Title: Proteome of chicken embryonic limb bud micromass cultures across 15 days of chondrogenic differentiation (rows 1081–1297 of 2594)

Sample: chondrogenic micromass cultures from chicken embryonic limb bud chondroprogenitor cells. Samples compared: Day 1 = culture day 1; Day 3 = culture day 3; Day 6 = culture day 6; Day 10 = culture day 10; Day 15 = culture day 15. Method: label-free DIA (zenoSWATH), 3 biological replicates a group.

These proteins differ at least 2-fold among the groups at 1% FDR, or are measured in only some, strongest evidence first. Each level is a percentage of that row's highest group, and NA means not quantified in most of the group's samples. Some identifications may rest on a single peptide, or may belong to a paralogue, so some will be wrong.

CRMP1B (Collapsin response mediator protein-1B): Day 1 = 100, Day 3 = 21, Day 6 = 21, Day 10 = NA, Day 15 = NA; CTTN (SH3 domain-containing protein): Day 1 = 67, Day 3 = 31, Day 6 = 41, Day 10 = 60, Day 15 = 100; DCN (Decorin): Day 1 = 95, Day 3 = 28, Day 6 = 60, Day 10 = 100, Day 15 = 92; SORBS2 (Uncharacterized protein): Day 1 = 25, Day 3 = 39, Day 6 = 59, Day 10 = 100, Day 15 = 61; DHFR (Dihydrofolate reductase): Day 1 = 100, Day 3 = 89, Day 6 = 62, Day 10 = 43, Day 15 = 42; NDUFA7 (Complex I-B14.5a): Day 1 = 100, Day 3 = 37, Day 6 = 21, Day 10 = 34, Day 15 = 21; TGFB1I1 (Paxillin): Day 1 = 37, Day 3 = 60, Day 6 = 70, Day 10 = 68, Day 15 = 100; SHC1 (SHC-transforming protein 1): Day 1 = 87, Day 3 = 67, Day 6 = 34, Day 10 = 100, Day 15 = 85; SPTBN1 (Spectrin beta chain): Day 1 = 78, Day 3 = 100, Day 6 = 90, Day 10 = 57, Day 15 = 46; CKMT2 (Creatine kinase): Day 1 = NA, Day 3 = 67, Day 6 = 53, Day 10 = 100, Day 15 = 21; IARS2 (Isoleucyl-tRNA synthetase): Day 1 = 41, Day 3 = 69, Day 6 = 81, Day 10 = 70, Day 15 = 100; LOC768709 (CMD domain-containing protein): Day 1 = 32, Day 3 = 64, Day 6 = 81, Day 10 = 88, Day 15 = 100; SOD1 (Superoxide dismutase): Day 1 = 32, Day 3 = 91, Day 6 = 100, Day 10 = 85, Day 15 = 94; H2A-VII (Histone H2A): Day 1 = 100, Day 3 = 30, Day 6 = 19, Day 10 = 33, Day 15 = 30; KPNB1 (Importin N-terminal domain-containing protein): Day 1 = 100, Day 3 = 41, Day 6 = 35, Day 10 = 42, Day 15 = 56; DDX24 (RNA helicase): Day 1 = 100, Day 3 = 48, Day 6 = 31, Day 10 = 39, Day 15 = 44.
DHRS7B (Uncharacterized protein): Day 1 = 40, Day 3 = 54, Day 6 = 70, Day 10 = 100, Day 15 = 98; OARD1 (Macro domain-containing protein): Day 1 = 40, Day 3 = 78, Day 6 = 100, Day 10 = 99, Day 15 = 97; CNN3 (Calponin): Day 1 = 100, Day 3 = 34, Day 6 = 57, Day 10 = 42, Day 15 = 52; RCJMB04_30f6 (WD_REPEATS_REGION domain-containing protein): Day 1 = 100, Day 3 = 52, Day 6 = 36, Day 10 = 43, Day 15 = 33; SCD (FA_desaturase domain-containing protein): Day 1 = 100, Day 3 = 52, Day 6 = 26, Day 10 = 53, Day 15 = 41; KHDRBS3 (KH domain-containing protein): Day 1 = 100, Day 3 = 29, Day 6 = 25, Day 10 = 38, Day 15 = 15; MDH2 (Malate dehydrogenase): Day 1 = 42, Day 3 = 70, Day 6 = 72, Day 10 = 86, Day 15 = 100; TWISTNB (RPA43_OB domain-containing protein): Day 1 = 100, Day 3 = 42, Day 6 = 22, Day 10 = NA, Day 15 = 32; HOXB13 (Homeobox domain-containing protein): Day 1 = NA, Day 3 = 46, Day 6 = 27, Day 10 = 55, Day 15 = 100; OAT (Ornithine--oxo-acid aminotransferase): Day 1 = 37, Day 3 = 64, Day 6 = 72, Day 10 = 59, Day 15 = 100; LEMD2 (LEM domain-containing protein): Day 1 = 40, Day 3 = 44, Day 6 = 56, Day 10 = 88, Day 15 = 100; THOP1 (Peptidase_M3 domain-containing protein): Day 1 = 44, Day 3 = 82, Day 6 = 90, Day 10 = 89, Day 15 = 100; MRPS6 (28S ribosomal protein S6, mitochondrial): Day 1 = 100, Day 3 = 43, Day 6 = NA, Day 10 = 43, Day 15 = 41; CES1L2 (Carboxylic ester hydrolase): Day 1 = 34, Day 3 = 74, Day 6 = 100, Day 10 = 54, Day 15 = 30; CPS1 (Uncharacterized protein): Day 1 = 100, Day 3 = 62, Day 6 = 54, Day 10 = 47, Day 15 = 34; DDOST (Dolichyl-diphosphooligosaccharide--protein glycosyltransferase 48 kDa subunit): Day 1 = 46, Day 3 = 68, Day 6 = 92, Day 10 = 100, Day 15 = 100.
PGPEP1 (Pyroglutamyl-peptidase I): Day 1 = 39, Day 3 = 77, Day 6 = 74, Day 10 = 79, Day 15 = 100; RBM26 (Uncharacterized protein): Day 1 = 100, Day 3 = 38, Day 6 = 35, Day 10 = 43, Day 15 = 42; ZC3H13 (C3H1-type domain-containing protein): Day 1 = 100, Day 3 = 47, Day 6 = 46, Day 10 = 47, Day 15 = 30; ARID1B (ARID domain-containing protein): Day 1 = 100, Day 3 = 52, Day 6 = 59, Day 10 = 29, Day 15 = 36; PCM1 (Pericentriolar material 1 protein): Day 1 = 100, Day 3 = 45, Day 6 = 20, Day 10 = 30, Day 15 = 25; XPO5 (Importin N-terminal domain-containing protein): Day 1 = 100, Day 3 = 81, Day 6 = 54, Day 10 = 43, Day 15 = 41; CHD7 (DNA helicase): Day 1 = 100, Day 3 = 42, Day 6 = 34, Day 10 = 15, Day 15 = NA; EHD4 (Uncharacterized protein): Day 1 = 40, Day 3 = 67, Day 6 = 74, Day 10 = 99, Day 15 = 100; FARP1 (FERM, ARHGEF and pleckstrin domain-containing protein 1): Day 1 = 71, Day 3 = 100, Day 6 = 78, Day 10 = 72, Day 15 = 41; PPM1L (PPM-type phosphatase domain-containing protein): Day 1 = 53, Day 3 = 95, Day 6 = 100, Day 10 = 49, Day 15 = 19; LIG3 (DNA ligase): Day 1 = 100, Day 3 = 83, Day 6 = 67, Day 10 = 49, Day 15 = 40; PAXIP1 (PAX transactivation activation domain-interacting protein): Day 1 = 100, Day 3 = 43, Day 6 = 28, Day 10 = 19, Day 15 = NA; KRT75L2 (IF rod domain-containing protein): Day 1 = NA, Day 3 = NA, Day 6 = 14, Day 10 = 99, Day 15 = 100; STAG1 (SCD domain-containing protein): Day 1 = 100, Day 3 = 75, Day 6 = 54, Day 10 = 43, Day 15 = 33; PARP1: Day 1 = 100, Day 3 = 100, Day 6 = 69, Day 10 = 50, Day 15 = 47; NPC1 (SSD domain-containing protein): Day 1 = 36, Day 3 = 70, Day 6 = 65, Day 10 = 70, Day 15 = 100.
STAU1 (Uncharacterized protein): Day 1 = 100, Day 3 = 72, Day 6 = 24, Day 10 = NA, Day 15 = NA; Q9DEH3 (Diaphanous homologue): Day 1 = 33, Day 3 = 38, Day 6 = 40, Day 10 = 58, Day 15 = 100; AP3M1 (AP-3 complex subunit mu-2): Day 1 = 39, Day 3 = 78, Day 6 = 94, Day 10 = 93, Day 15 = 100; RAB7L1 (Ras-related protein Rab): Day 1 = 34, Day 3 = 46, Day 6 = 66, Day 10 = 94, Day 15 = 100; GPX4 (Glutathione peroxidase): Day 1 = 35, Day 3 = 44, Day 6 = 49, Day 10 = 60, Day 15 = 100; LMOD3 (WH2 domain-containing protein): Day 1 = 30, Day 3 = 38, Day 6 = 100, Day 10 = 81, Day 15 = 84; RBFOX2 (RNA binding protein fox-1 homolog 2): Day 1 = 79, Day 3 = 100, Day 6 = 85, Day 10 = 47, Day 15 = 40; GMFB (Glia maturation factor): Day 1 = 87, Day 3 = 29, Day 6 = 83, Day 10 = 58, Day 15 = 100; HPF1 (Uncharacterized protein): Day 1 = 100, Day 3 = 78, Day 6 = 44, Day 10 = 34, Day 15 = 27; I7ARS8 (Beta-arrestin 1): Day 1 = 38, Day 3 = 100, Day 6 = 92, Day 10 = 57, Day 15 = 48; ISCU (NifU_N domain-containing protein): Day 1 = 100, Day 3 = 25, Day 6 = 13, Day 10 = 41, Day 15 = 24; PRCP (Uncharacterized protein): Day 1 = 37, Day 3 = 65, Day 6 = 91, Day 10 = 79, Day 15 = 100; NFIX (Nuclear factor 1): Day 1 = NA, Day 3 = 46, Day 6 = 100, Day 10 = 45, Day 15 = 35; LOC107053190 (Amidohydro-rel domain-containing protein): Day 1 = 77, Day 3 = 97, Day 6 = 100, Day 10 = 41, Day 15 = 34; PPP4R3A (SMK-1 domain-containing protein): Day 1 = 100, Day 3 = 92, Day 6 = 77, Day 10 = 57, Day 15 = 38; DSTN (Actin-depolymerizing factor): Day 1 = 100, Day 3 = 33, Day 6 = 41, Day 10 = 50, Day 15 = 49.
RP1 (Uncharacterized protein): Day 1 = 22, Day 3 = 81, Day 6 = NA, Day 10 = 74, Day 15 = 100; HMOX1 (Heme oxygenase (biliverdin-producing)): Day 1 = 95, Day 3 = 27, Day 6 = 28, Day 10 = 81, Day 15 = 100; GNAO1 (Uncharacterized protein): Day 1 = 38, Day 3 = 65, Day 6 = 81, Day 10 = 100, Day 15 = 97; TM9SF2 (Transmembrane 9 superfamily member): Day 1 = 42, Day 3 = 76, Day 6 = 100, Day 10 = 83, Day 15 = 89; A0A3Q2TU31 (Uncharacterized protein): Day 1 = 100, Day 3 = 34, Day 6 = NA, Day 10 = NA, Day 15 = NA; SMARCD2 (SWIB domain-containing protein): Day 1 = 100, Day 3 = 76, Day 6 = 62, Day 10 = 53, Day 15 = 37; NOP14 (Uncharacterized protein): Day 1 = 100, Day 3 = 48, Day 6 = 31, Day 10 = 36, Day 15 = 52; ATF1 (Uncharacterized protein): Day 1 = 100, Day 3 = 76, Day 6 = 39, Day 10 = 60, Day 15 = 53; PYC (Pyruvate carboxylase): Day 1 = 100, Day 3 = 34, Day 6 = 41, Day 10 = 71, Day 15 = 63; TST (Sulfurtransferase): Day 1 = 54, Day 3 = 38, Day 6 = 100, Day 10 = 57, Day 15 = 55; TM9SF4 (Transmembrane 9 superfamily member): Day 1 = 42, Day 3 = 67, Day 6 = 83, Day 10 = 100, Day 15 = 95; GALNT2 (Polypeptide N-acetylgalactosaminyltransferase): Day 1 = 42, Day 3 = 49, Day 6 = 70, Day 10 = 100, Day 15 = 91; LMF2 (Lipase maturation factor): Day 1 = 46, Day 3 = 58, Day 6 = 90, Day 10 = 94, Day 15 = 100; CBX1 (Uncharacterized protein): Day 1 = 98, Day 3 = 100, Day 6 = 78, Day 10 = 52, Day 15 = 43; SNX9 (Sorting nexin): Day 1 = 37, Day 3 = 39, Day 6 = 45, Day 10 = 78, Day 15 = 100; SCRN1 (Uncharacterized protein): Day 1 = 72, Day 3 = 100, Day 6 = 87, Day 10 = 44, Day 15 = 37.
CPNE1 (Uncharacterized protein): Day 1 = 38, Day 3 = 88, Day 6 = 100, Day 10 = 96, Day 15 = 92; ALDH6A1 (Aldedh domain-containing protein): Day 1 = 61, Day 3 = 38, Day 6 = 100, Day 10 = 66, Day 15 = 57; ILF3 (Uncharacterized protein): Day 1 = 100, Day 3 = 73, Day 6 = 70, Day 10 = 44, Day 15 = 39; LOC772071 (ENTH domain-containing protein): Day 1 = 36, Day 3 = 68, Day 6 = 100, Day 10 = 90, Day 15 = 96; C5H14orf166 (RNA transcription, translation and transport factor protein): Day 1 = 100, Day 3 = 42, Day 6 = 38, Day 10 = 51, Day 15 = 70; CBX8 (Chromo domain-containing protein): Day 1 = 100, Day 3 = 74, Day 6 = 26, Day 10 = 69, Day 15 = 45; ITGB2 (Integrin beta): Day 1 = 34, Day 3 = 65, Day 6 = 78, Day 10 = 92, Day 15 = 100; TPM1 (Tropomyosin alpha-1 chain): Day 1 = 38, Day 3 = 53, Day 6 = 62, Day 10 = 66, Day 15 = 100; GALNT1 (Polypeptide N-acetylgalactosaminyltransferase): Day 1 = 60, Day 3 = 94, Day 6 = 100, Day 10 = 64, Day 15 = 40; CRYM (Ketimine reductase mu-crystallin): Day 1 = 41, Day 3 = 100, Day 6 = 80, Day 10 = 80, Day 15 = 59; CRELD2 (Uncharacterized protein): Day 1 = 51, Day 3 = 40, Day 6 = 69, Day 10 = 100, Day 15 = 80; PRKDC (DNA-dependent protein kinase catalytic subunit): Day 1 = 72, Day 3 = 100, Day 6 = 65, Day 10 = 50, Day 15 = 19; PCYT2 (CTP:phosphoethanolamine cytidylyltransferase): Day 1 = 57, Day 3 = 70, Day 6 = 33, Day 10 = 100, Day 15 = 95; ERO1B (Uncharacterized protein): Day 1 = 38, Day 3 = 48, Day 6 = 47, Day 10 = 100, Day 15 = 82; CALR (Calreticulin): Day 1 = 47, Day 3 = 68, Day 6 = 96, Day 10 = 100, Day 15 = 94; NT5DC3 (Uncharacterized protein): Day 1 = 38, Day 3 = 51, Day 6 = 69, Day 10 = 66, Day 15 = 100.
HIBADH (3-hydroxyisobutyrate dehydrogenase): Day 1 = 38, Day 3 = 55, Day 6 = 73, Day 10 = 93, Day 15 = 100; RAPH1 (Uncharacterized protein): Day 1 = 31, Day 3 = 51, Day 6 = 50, Day 10 = 80, Day 15 = 100; SGCB (Beta-sarcoglycan): Day 1 = 23, Day 3 = 47, Day 6 = 66, Day 10 = 100, Day 15 = 95; SNX18 (Sorting nexin): Day 1 = 34, Day 3 = 45, Day 6 = 85, Day 10 = 78, Day 15 = 100; F1NG23 (Uncharacterized protein): Day 1 = 86, Day 3 = 100, Day 6 = 53, Day 10 = 28, Day 15 = NA; A0A3Q2TS99 (Uncharacterized protein): Day 1 = 67, Day 3 = 100, Day 6 = 78, Day 10 = 41, Day 15 = 32; ARHGAP1 (Uncharacterized protein): Day 1 = 46, Day 3 = 74, Day 6 = 98, Day 10 = 82, Day 15 = 100; RNASEH2B (Ribonuclease H2 subunit B): Day 1 = 100, Day 3 = 50, Day 6 = 47, Day 10 = 15, Day 15 = 25; ATP6V0A4 (V-type proton ATPase subunit a): Day 1 = 25, Day 3 = NA, Day 6 = 30, Day 10 = 67, Day 15 = 100; DAB2 (PID domain-containing protein): Day 1 = 39, Day 3 = 81, Day 6 = 88, Day 10 = 100, Day 15 = 76; CLPX (ClpX-type ZB domain-containing protein): Day 1 = 100, Day 3 = 48, Day 6 = 45, Day 10 = 46, Day 15 = 29; CCT8 (CCT-theta): Day 1 = 100, Day 3 = 53, Day 6 = 42, Day 10 = 50, Day 15 = 60; PM20D1 (N-fatty-acyl-amino acid synthase/hydrolase PM20D1): Day 1 = 38, Day 3 = 55, Day 6 = 94, Day 10 = 86, Day 15 = 100; TP53I11 (Tumor protein p53-inducible protein 11): Day 1 = 100, Day 3 = 23, Day 6 = NA, Day 10 = NA, Day 15 = NA; NRBP2 (Protein kinase domain-containing protein): Day 1 = 25, Day 3 = 86, Day 6 = 100, Day 10 = 65, Day 15 = 67; RCJMB04_5c4 (non-specific serine/threonine protein kinase): Day 1 = 45, Day 3 = 30, Day 6 = 53, Day 10 = 84, Day 15 = 100.
DIAPH2 (Uncharacterized protein): Day 1 = 37, Day 3 = 40, Day 6 = 35, Day 10 = 63, Day 15 = 100; NIT2 (CN hydrolase domain-containing protein): Day 1 = 27, Day 3 = 72, Day 6 = 100, Day 10 = 78, Day 15 = 72; MRPL37 (39S ribosomal protein L37, mitochondrial): Day 1 = 100, Day 3 = 52, Day 6 = 39, Day 10 = 56, Day 15 = 35; a3 (V-type proton ATPase subunit a): Day 1 = 26, Day 3 = 24, Day 6 = 24, Day 10 = 51, Day 15 = 100; COG1 (Conserved oligomeric Golgi complex subunit 1): Day 1 = 64, Day 3 = 76, Day 6 = 30, Day 10 = 100, Day 15 = 95; GOT1 (Aspartate aminotransferase): Day 1 = 45, Day 3 = 94, Day 6 = 100, Day 10 = 87, Day 15 = 82; NOB1 (RNA-binding protein NOB1): Day 1 = 100, Day 3 = 32, Day 6 = 16, Day 10 = 26, Day 15 = 23; PITPNA (Uncharacterized protein): Day 1 = 40, Day 3 = 65, Day 6 = 63, Day 10 = 100, Day 15 = 83; UROD (Uroporphyrinogen decarboxylase): Day 1 = 39, Day 3 = 96, Day 6 = 96, Day 10 = 100, Day 15 = 96; RCJMB04_12a18 (Large ribosomal subunit protein uL30): Day 1 = 100, Day 3 = 59, Day 6 = 39, Day 10 = 47, Day 15 = 42; JC7 (JC7): Day 1 = 100, Day 3 = 74, Day 6 = 36, Day 10 = 59, Day 15 = 50; A0A3Q2U2F9 (Uncharacterized protein): Day 1 = 42, Day 3 = 45, Day 6 = 49, Day 10 = 90, Day 15 = 100; HNRNPUL1 (B30.2/SPRY domain-containing protein): Day 1 = 73, Day 3 = 100, Day 6 = 88, Day 10 = 54, Day 15 = 40; IREB2 (Iron-responsive element-binding protein 2): Day 1 = 100, Day 3 = 80, Day 6 = 50, Day 10 = 32, Day 15 = 59; DCTD (CMP/dCMP-type deaminase domain-containing protein): Day 1 = 100, Day 3 = 90, Day 6 = 24, Day 10 = NA, Day 15 = 24; NOL7 (NUC129 domain-containing protein): Day 1 = 100, Day 3 = 41, Day 6 = 22, Day 10 = 30, Day 15 = NA.
A0A3Q2U9R2 (GST N-terminal domain-containing protein): Day 1 = 100, Day 3 = 76, Day 6 = 41, Day 10 = 86, Day 15 = 82; CSNK1A1 (Casein kinase I isoform alpha): Day 1 = 96, Day 3 = 100, Day 6 = 87, Day 10 = 73, Day 15 = 40; PPFIBP1 (Uncharacterized protein): Day 1 = 43, Day 3 = 45, Day 6 = 44, Day 10 = 97, Day 15 = 100; A0A3Q2UMD8 (Uncharacterized protein): Day 1 = 100, Day 3 = 49, Day 6 = 39, Day 10 = 44, Day 15 = 37; TCF7L2 (HMG box domain-containing protein): Day 1 = 100, Day 3 = 42, Day 6 = NA, Day 10 = 22, Day 15 = NA; A0A3Q2U057 (Uncharacterized protein): Day 1 = 31, Day 3 = 80, Day 6 = 100, Day 10 = 78, Day 15 = 57; POFUT1 (GDP-fucose protein O-fucosyltransferase 1): Day 1 = 44, Day 3 = 74, Day 6 = 100, Day 10 = 96, Day 15 = 88; CHCHD4 (CHCH domain-containing protein): Day 1 = 100, Day 3 = 30, Day 6 = 17, Day 10 = NA, Day 15 = 20; UTP6 (Uncharacterized protein): Day 1 = 100, Day 3 = 58, Day 6 = 49, Day 10 = 39, Day 15 = 50; DMAP1 (Uncharacterized protein): Day 1 = 100, Day 3 = 59, Day 6 = 29, Day 10 = 36, Day 15 = 43; TRRAP (Uncharacterized protein): Day 1 = 100, Day 3 = 80, Day 6 = 65, Day 10 = 49, Day 15 = 36; SYNGR2 (Synaptogyrin): Day 1 = 33, Day 3 = 61, Day 6 = 67, Day 10 = 78, Day 15 = 100; CASP8 (Uncharacterized protein): Day 1 = 100, Day 3 = 68, Day 6 = 37, Day 10 = 79, Day 15 = 90; PPM1E (PPM-type phosphatase domain-containing protein): Day 1 = 23, Day 3 = 100, Day 6 = 58, Day 10 = 90, Day 15 = 78; NRDC (Uncharacterized protein): Day 1 = 83, Day 3 = 100, Day 6 = 84, Day 10 = 58, Day 15 = 43; TJP1 (Uncharacterized protein): Day 1 = 100, Day 3 = 70, Day 6 = 53, Day 10 = 43, Day 15 = 41.
Rab27a (Small monomeric GTPase): Day 1 = 52, Day 3 = 42, Day 6 = 45, Day 10 = 87, Day 15 = 100; HMOX2 (Heme oxygenase): Day 1 = 100, Day 3 = 44, Day 6 = 36, Day 10 = 60, Day 15 = 47; RCJMB04_1f15 (Kinesin motor domain-containing protein): Day 1 = 100, Day 3 = 35, Day 6 = 19, Day 10 = 43, Day 15 = NA; RBM3 (RRM domain-containing protein): Day 1 = 100, Day 3 = 76, Day 6 = 63, Day 10 = 47, Day 15 = 46; LOC420860 (Transmembrane protein 14C): Day 1 = 28, Day 3 = 58, Day 6 = 61, Day 10 = 100, Day 15 = 76; ILF2 (DZF domain-containing protein): Day 1 = 98, Day 3 = 100, Day 6 = 90, Day 10 = 59, Day 15 = 49; GFPT2 (Glutamine--fructose-6-phosphate transaminase (isomerizing)): Day 1 = 34, Day 3 = 39, Day 6 = 33, Day 10 = 100, Day 15 = 66; DHX30 (RNA helicase): Day 1 = 100, Day 3 = 92, Day 6 = 65, Day 10 = 57, Day 15 = 39; TMED3 (GOLD domain-containing protein): Day 1 = 30, Day 3 = 43, Day 6 = 87, Day 10 = 83, Day 15 = 100; NNT (Proton-translocating NAD(P)(+) transhydrogenase): Day 1 = 100, Day 3 = 38, Day 6 = 40, Day 10 = 31, Day 15 = 30; PXDC1 (PX domain-containing protein): Day 1 = 23, Day 3 = 56, Day 6 = 93, Day 10 = 100, Day 15 = 46; CNOT2 (NOT2_3_5 domain-containing protein): Day 1 = 100, Day 3 = 52, Day 6 = 47, Day 10 = 52, Day 15 = 26; ACADL (Long-chain specific acyl-CoA dehydrogenase, mitochondrial): Day 1 = 46, Day 3 = 75, Day 6 = 86, Day 10 = 85, Day 15 = 100; PPP4R3B (SMK-1 domain-containing protein): Day 1 = 100, Day 3 = 74, Day 6 = 48, Day 10 = 41, Day 15 = 29; MYL4 (Myosin light polypeptide 6): Day 1 = 100, Day 3 = 28, Day 6 = 57, Day 10 = 68, Day 15 = 79; GDI1 (Rab GDP dissociation inhibitor): Day 1 = 47, Day 3 = 79, Day 6 = 91, Day 10 = 86, Day 15 = 100.
IRAK2 (Interleukin-1 receptor-associated kinase-like 2): Day 1 = 29, Day 3 = 43, Day 6 = 71, Day 10 = 93, Day 15 = 100; ENTPD1 (Uncharacterized protein): Day 1 = 33, Day 3 = 100, Day 6 = 86, Day 10 = 50, Day 15 = NA; SUCLG2 (Succinate--CoA ligase): Day 1 = 100, Day 3 = 37, Day 6 = 44, Day 10 = 54, Day 15 = 51; SIN3A (HDAC_interact domain-containing protein): Day 1 = 100, Day 3 = 72, Day 6 = 55, Day 10 = 44, Day 15 = 50; PPCS (Uncharacterized protein): Day 1 = 46, Day 3 = 62, Day 6 = 69, Day 10 = 86, Day 15 = 100; PDS5A (Sister chromatid cohesion protein PDS5 homolog A): Day 1 = 100, Day 3 = 81, Day 6 = 56, Day 10 = 48, Day 15 = 40; AGL (4-alpha-glucanotransferase): Day 1 = 38, Day 3 = 72, Day 6 = 75, Day 10 = 79, Day 15 = 100; SRSF10 (RRM domain-containing protein): Day 1 = 100, Day 3 = 58, Day 6 = 40, Day 10 = 53, Day 15 = 45; NOP56 (Nop domain-containing protein): Day 1 = 100, Day 3 = 52, Day 6 = 42, Day 10 = 42, Day 15 = 45; A4ZZ65 (Calpain): Day 1 = 45, Day 3 = 63, Day 6 = 76, Day 10 = 85, Day 15 = 100; SRP14 (Signal recognition particle 14 kDa protein): Day 1 = 45, Day 3 = 60, Day 6 = 62, Day 10 = 84, Day 15 = 100; LDB3 (PDZ domain-containing protein): Day 1 = 20, Day 3 = 80, Day 6 = 100, Day 10 = 87, Day 15 = NA; Q9W6N3 (Mothers against decapentaplegic homolog): Day 1 = 100, Day 3 = 60, Day 6 = 34, Day 10 = 42, Day 15 = 28; ARF4 (ADP-ribosylation factor 5): Day 1 = 37, Day 3 = 63, Day 6 = 93, Day 10 = 89, Day 15 = 100; ND1 (NADH-ubiquinone oxidoreductase chain 1): Day 1 = 100, Day 3 = 51, Day 6 = 68, Day 10 = 30, Day 15 = 31; KTN1 (Kinectin): Day 1 = 56, Day 3 = 39, Day 6 = 48, Day 10 = 71, Day 15 = 100.
SSRP1 (FACT complex subunit SSRP1): Day 1 = 87, Day 3 = 100, Day 6 = 76, Day 10 = 59, Day 15 = 47; GTF3C6 (TFIIIC_sub6 domain-containing protein): Day 1 = 100, Day 3 = 38, Day 6 = 36, Day 10 = 43, Day 15 = 12; MVK (Mevalonate kinase): Day 1 = 51, Day 3 = 100, Day 6 = 83, Day 10 = 69, Day 15 = 43; DCLK1 (Uncharacterized protein): Day 1 = 90, Day 3 = 100, Day 6 = 77, Day 10 = 67, Day 15 = 38; SMUG1 (Uncharacterized protein): Day 1 = 100, Day 3 = 73, Day 6 = 49, Day 10 = 63, Day 15 = 19; A3RKL2 (Nonhistone chromosomal protein HMG-14A): Day 1 = 100, Day 3 = 56, Day 6 = 59, Day 10 = 31, Day 15 = 31; TSTA3 (GDP-4-keto-6-deoxy-D-mannose-3,5-epimerase-4-reductase): Day 1 = 43, Day 3 = 72, Day 6 = 90, Day 10 = 100, Day 15 = 91; CAPN1 (Calpain-1 catalytic subunit): Day 1 = 43, Day 3 = 59, Day 6 = 77, Day 10 = 77, Day 15 = 100; UTP3 (Sas10 domain-containing protein): Day 1 = 100, Day 3 = 55, Day 6 = 31, Day 10 = 62, Day 15 = 40; MIEN1 (Uncharacterized protein): Day 1 = 40, Day 3 = 64, Day 6 = 64, Day 10 = 86, Day 15 = 100; USP10 (Ubiquitin carboxyl-terminal hydrolase): Day 1 = 100, Day 3 = 78, Day 6 = 56, Day 10 = 46, Day 15 = 44; C3 (Uncharacterized protein): Day 1 = 100, Day 3 = 33, Day 6 = 27, Day 10 = NA, Day 15 = NA; BF1 (Ig-like domain-containing protein): Day 1 = NA, Day 3 = 26, Day 6 = NA, Day 10 = 100, Day 15 = NA; RBM12 (Uncharacterized protein): Day 1 = 100, Day 3 = 69, Day 6 = 67, Day 10 = 52, Day 15 = 45; AP2M1 (AP-2 complex subunit mu): Day 1 = 47, Day 3 = 84, Day 6 = 100, Day 10 = 85, Day 15 = 88; RACGAP1 (Uncharacterized protein): Day 1 = 100, Day 3 = 22, Day 6 = NA, Day 10 = NA, Day 15 = NA.
Q6YMW3 (Spindlin): Day 1 = 77, Day 3 = 100, Day 6 = 65, Day 10 = 49, Day 15 = 34; INPP5K (Inositol-polyphosphate 5-phosphatase): Day 1 = 30, Day 3 = 24, Day 6 = 47, Day 10 = 39, Day 15 = 100; MMGT1 (Membrane magnesium transporter): Day 1 = 100, Day 3 = 19, Day 6 = 21, Day 10 = 46, Day 15 = 57; PDXDC1 (Uncharacterized protein): Day 1 = 100, Day 3 = 31, Day 6 = 33, Day 10 = 46, Day 15 = 42; PUM3 (PUM-HD domain-containing protein): Day 1 = 100, Day 3 = 51, Day 6 = 40, Day 10 = 42, Day 15 = 49; FOXP2 (Fork-head domain-containing protein): Day 1 = 28, Day 3 = 73, Day 6 = 100, Day 10 = NA, Day 15 = NA; ATP5A1W (ATP synthase subunit alpha): Day 1 = 100, Day 3 = 39, Day 6 = 45, Day 10 = 56, Day 15 = 52; ARID1A (ARID domain-containing protein): Day 1 = 100, Day 3 = 39, Day 6 = 36, Day 10 = NA, Day 15 = NA; IPO8 (Importin N-terminal domain-containing protein): Day 1 = 100, Day 3 = 81, Day 6 = 54, Day 10 = 32, Day 15 = 28; E1C6J6 (Uncharacterized protein): Day 1 = 23, Day 3 = 39, Day 6 = 88, Day 10 = 100, Day 15 = 62; SNRPB2 (Uncharacterized protein): Day 1 = 100, Day 3 = 56, Day 6 = 60, Day 10 = 50, Day 15 = 43; EDIL3 (Uncharacterized protein): Day 1 = NA, Day 3 = 19, Day 6 = 100, Day 10 = 78, Day 15 = 59; MYBPHL (Uncharacterized protein): Day 1 = NA, Day 3 = 100, Day 6 = 20, Day 10 = NA, Day 15 = NA; OXSR1 (Non-specific serine/threonine protein kinase): Day 1 = 100, Day 3 = 38, Day 6 = 50, Day 10 = 44, Day 15 = 45; DCAF7 (WD_REPEATS_REGION domain-containing protein): Day 1 = 95, Day 3 = 100, Day 6 = 85, Day 10 = 58, Day 15 = 43; ACTN2 (Alpha-actinin-2): Day 1 = 29, Day 3 = 100, Day 6 = 52, Day 10 = 42, Day 15 = 88.
STK26 (Protein kinase domain-containing protein): Day 1 = 51, Day 3 = 34, Day 6 = 44, Day 10 = 100, Day 15 = 78; SNX7 (PX domain-containing protein): Day 1 = 30, Day 3 = 52, Day 6 = 69, Day 10 = 100, Day 15 = 91; MYBBP1A (Uncharacterized protein): Day 1 = 100, Day 3 = 64, Day 6 = 47, Day 10 = 51, Day 15 = 54; ERCC6L (Uncharacterized protein): Day 1 = 100, Day 3 = 68, Day 6 = 28, Day 10 = NA, Day 15 = NA; EIF4H (Eukaryotic translation initiation factor 4H): Day 1 = 100, Day 3 = 45, Day 6 = 33, Day 10 = 54, Day 15 = 51; ZMIZ1 (SP-RING-type domain-containing protein): Day 1 = 72, Day 3 = 100, Day 6 = 94, Day 10 = 46, Day 15 = 24; GNB4 (WD_REPEATS_REGION domain-containing protein): Day 1 = 45, Day 3 = 80, Day 6 = 100, Day 10 = 87, Day 15 = 95; ERLEC1 (Uncharacterized protein): Day 1 = 34, Day 3 = 52, Day 6 = 79, Day 10 = 77, Day 15 = 100; H2AFY (Core histone macro-H2A): Day 1 = 100, Day 3 = 77, Day 6 = 42, Day 10 = 47, Day 15 = 40.